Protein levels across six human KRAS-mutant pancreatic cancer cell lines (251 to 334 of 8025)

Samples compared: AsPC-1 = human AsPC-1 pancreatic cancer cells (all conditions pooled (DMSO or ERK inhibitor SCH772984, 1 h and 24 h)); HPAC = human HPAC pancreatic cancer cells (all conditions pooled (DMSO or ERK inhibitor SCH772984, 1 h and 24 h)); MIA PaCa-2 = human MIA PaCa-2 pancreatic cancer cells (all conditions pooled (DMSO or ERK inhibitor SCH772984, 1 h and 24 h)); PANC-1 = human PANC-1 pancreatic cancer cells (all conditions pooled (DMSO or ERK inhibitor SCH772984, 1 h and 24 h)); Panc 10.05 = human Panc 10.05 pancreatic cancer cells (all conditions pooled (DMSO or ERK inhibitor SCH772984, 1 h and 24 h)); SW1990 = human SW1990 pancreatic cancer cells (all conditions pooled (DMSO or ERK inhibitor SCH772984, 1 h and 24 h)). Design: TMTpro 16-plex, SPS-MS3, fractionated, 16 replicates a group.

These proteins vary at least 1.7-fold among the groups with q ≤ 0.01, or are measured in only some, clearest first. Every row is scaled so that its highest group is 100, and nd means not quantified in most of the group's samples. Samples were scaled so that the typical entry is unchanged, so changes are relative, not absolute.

symbol,description,AsPC-1,HPAC,MIA PaCa-2,PANC-1,Panc 10.05,SW1990
KDM4A,Lysine-specific demethylase 4A,100,57,73,nd,<1,79
RPAP2,Putative RNA polymerase II subunit B1 CTD phosphatase RPAP2,18,<1,100,71,61,nd
MYH10,Myosin-10,<1,12,100,65,2,18
EPS8L3,Epidermal growth factor receptor kinase substrate 8-like protein 3,100,nd,nd,<1,nd,nd
HLA-B,"HLA class I histocompatibility antigen, B alpha chain",3,1,<1,2,31,100
LRP10,Low-density lipoprotein receptor-related protein 10,35,30,<1,nd,nd,100
SYNM,Synemin,<1,<1,6,100,nd,3
NDUFA6,NADH dehydrogenase [ubiquinone] 1 alpha subcomplex subunit 6,100,59,26,<1,32,24
MINDY2,Ubiquitin carboxyl-terminal hydrolase MINDY-2,nd,100,12,nd,26,<1
UQCC4,Ubiquinol-cytochrome c reductase complex assembly factor 4,11,<1,7,8,nd,100
PLAT,Tissue-type plasminogen activator,33,100,<1,nd,nd,<1
GRAMD1B,Protein Aster-B,100,nd,<1,nd,nd,nd
IFIH1,Interferon-induced helicase C domain-containing protein 1,<1,8,nd,4,100,74
BAG1,BAG family molecular chaperone regulator 1,36,100,12,11,<1,23
RAD54B,DNA repair and recombination protein RAD54B,100,3,<1,6,2,18
GIPC2,PDZ domain-containing protein GIPC2,<1,100,nd,nd,22,nd
PGPEP1,Pyroglutamyl-peptidase 1,84,100,88,23,47,<1
MAPKAPK3,MAP kinase-activated protein kinase 3,100,18,14,<1,30,52
DICER1,Endoribonuclease Dicer,34,29,26,92,<1,100
AP3M2,AP-3 complex subunit mu-2,9,100,44,<1,10,31
ZNF507,Zinc finger protein 507,nd,<1,nd,23,nd,100
GALC,Galactocerebrosidase,100,7,2,12,1,<1
LTBP2,Latent-transforming growth factor beta-binding protein 2,nd,nd,2,100,<1,nd
SH3PXD2B,SH3 and PX domain-containing protein 2B,nd,<1,15,100,nd,8
CARD8,Caspase recruitment domain-containing protein 8,nd,100,12,<1,nd,6
AFG1L,AFG1-like ATPase,2,32,21,26,100,<1
UGT1A10/UGT1A8,UDP-glucuronosyltransferase 1A10,27,100,<1,nd,nd,nd
ITGA6,Integrin alpha-6,28,45,<1,21,23,100
MANBA,Beta-mannosidase,<1,100,<1,2,<1,2
ADGRF1,Adhesion G-protein coupled receptor F1,25,100,nd,nd,28,<1
TRIM59,Tripartite motif-containing protein 59,2,51,nd,25,100,<1
SLC5A3,Sodium/myo-inositol cotransporter,11,15,100,15,<1,4
MMACHC,Cyanocobalamin reductase / alkylcobalamin dealkylase,<1,6,100,9,7,51
ARID1A,AT-rich interactive domain-containing protein 1A,3,55,<1,100,49,27
OSBP2,Oxysterol-binding protein 2,100,nd,nd,44,<1,nd
CAVIN2,Caveolae-associated protein 2,100,<1,87,3,13,76
ALDH1L1,Cytosolic 10-formyltetrahydrofolate dehydrogenase,<1,2,nd,4,nd,100
PTCD2,"Pentatricopeptide repeat-containing protein 2, mitochondrial",27,1,100,55,38,<1
ADGRG6,Adhesion G-protein coupled receptor G6,24,<1,100,39,63,23
KMT2E,Inactive histone-lysine N-methyltransferase 2E,11,5,100,nd,2,<1
TK2,"Thymidine kinase 2, mitochondrial",95,70,100,6,81,<1
ADD3,Gamma-adducin,82,100,<1,25,50,4
TCEAL4,Transcription elongation factor A protein-like 4,84,20,100,39,<1,43
CDK19,Cyclin-dependent kinase 19,100,<1,nd,19,nd,9
ERAP2,Endoplasmic reticulum aminopeptidase 2,<1,nd,nd,28,nd,100
SLC30A9,"Proton-coupled zinc antiporter SLC30A9, mitochondrial",89,100,14,<1,6,8
PARP12,Protein mono-ADP-ribosyltransferase PARP12,14,50,6,<1,100,61
DVL1/DVL1P1,Segment polarity protein dishevelled homolog DVL-1,3,17,100,18,21,<1
TTC3,E3 ubiquitin-protein ligase TTC3,100,16,25,<1,nd,nd
GTSE1,G2 and S phase-expressed protein 1,<1,67,38,47,1,100
MTARC1,Mitochondrial amidoxime-reducing component 1,100,nd,9,<1,77,78
KIF18B,Kinesin-like protein KIF18B,<1,7,100,nd,3,19
SAMD9,Sterile alpha motif domain-containing protein 9,13,67,nd,<1,68,100
P3H3,Prolyl 3-hydroxylase 3,<1,nd,100,7,nd,11
MED13L,Mediator of RNA polymerase II transcription subunit 13-like,38,1,<1,62,100,12
DOCK5,Dedicator of cytokinesis protein 5,100,55,<1,7,13,47
EID2,EP300-interacting inhibitor of differentiation 2,16,nd,<1,100,31,1
AKR1C2,Aldo-keto reductase family 1 member C2,3,100,nd,nd,nd,<1
ITPKC,Inositol-trisphosphate 3-kinase C,<1,33,100,2,5,5
GRAMD4,GRAM domain-containing protein 4,100,26,nd,<1,27,nd
SPRY2,Protein sprouty homolog 2,nd,<1,100,nd,nd,<1
APPBP2,Amyloid protein-binding protein 2,100,nd,<1,nd,17,97
MMP2,72 kDa type IV collagenase,nd,nd,nd,<1,20,100
DDX60L,Probable ATP-dependent RNA helicase DDX60-like,<1,100,nd,3,35,39
PAFAH2,"Platelet-activating factor acetylhydrolase 2, cytoplasmic",100,25,<1,6,4,2
CCND1,G1/S-specific cyclin-D1,<1,100,6,13,37,13
SCYL3,Protein-associating with the carboxyl-terminal domain of ezrin,8,100,nd,<1,18,2
TRIM41,E3 ubiquitin-protein ligase TRIM41,nd,5,100,2,11,<1
SMPDL3A,Cyclic GMP-AMP phosphodiesterase SMPDL3A,100,<1,nd,nd,nd,nd
MXRA7,Matrix-remodeling-associated protein 7,5,27,89,100,<1,65
TRAM1,Translocating chain-associated membrane protein 1,22,100,<1,42,31,13
WASHC2C,WASH complex subunit 2C,66,1,62,100,<1,17
CKAP4,Cytoskeleton-associated protein 4,<1,59,67,99,26,100
SPTY2D1,Protein SPT2 homolog,100,28,33,nd,15,<1
SH3BP1,SH3 domain-binding protein 1,47,80,<1,7,16,100
TMEM181,Transmembrane protein 181,23,100,4,7,<1,5
KDM5A,Lysine-specific demethylase 5A,<1,100,66,15,12,24
MT1F,Metallothionein-1F,nd,<1,100,32,nd,12
PLAUR,Urokinase plasminogen activator surface receptor,97,25,<1,1,34,100
JAM3,Junctional adhesion molecule C,nd,11,19,100,nd,<1
HSD17B8,(3R)-3-hydroxyacyl-CoA dehydrogenase,100,11,<1,21,37,14
UBE2E3,Ubiquitin-conjugating enzyme E2 E3,<1,3,100,1,nd,4
RDH10,Retinol dehydrogenase 10,100,71,<1,35,nd,13
GSDMD,Gasdermin-D,100,39,<1,11,66,15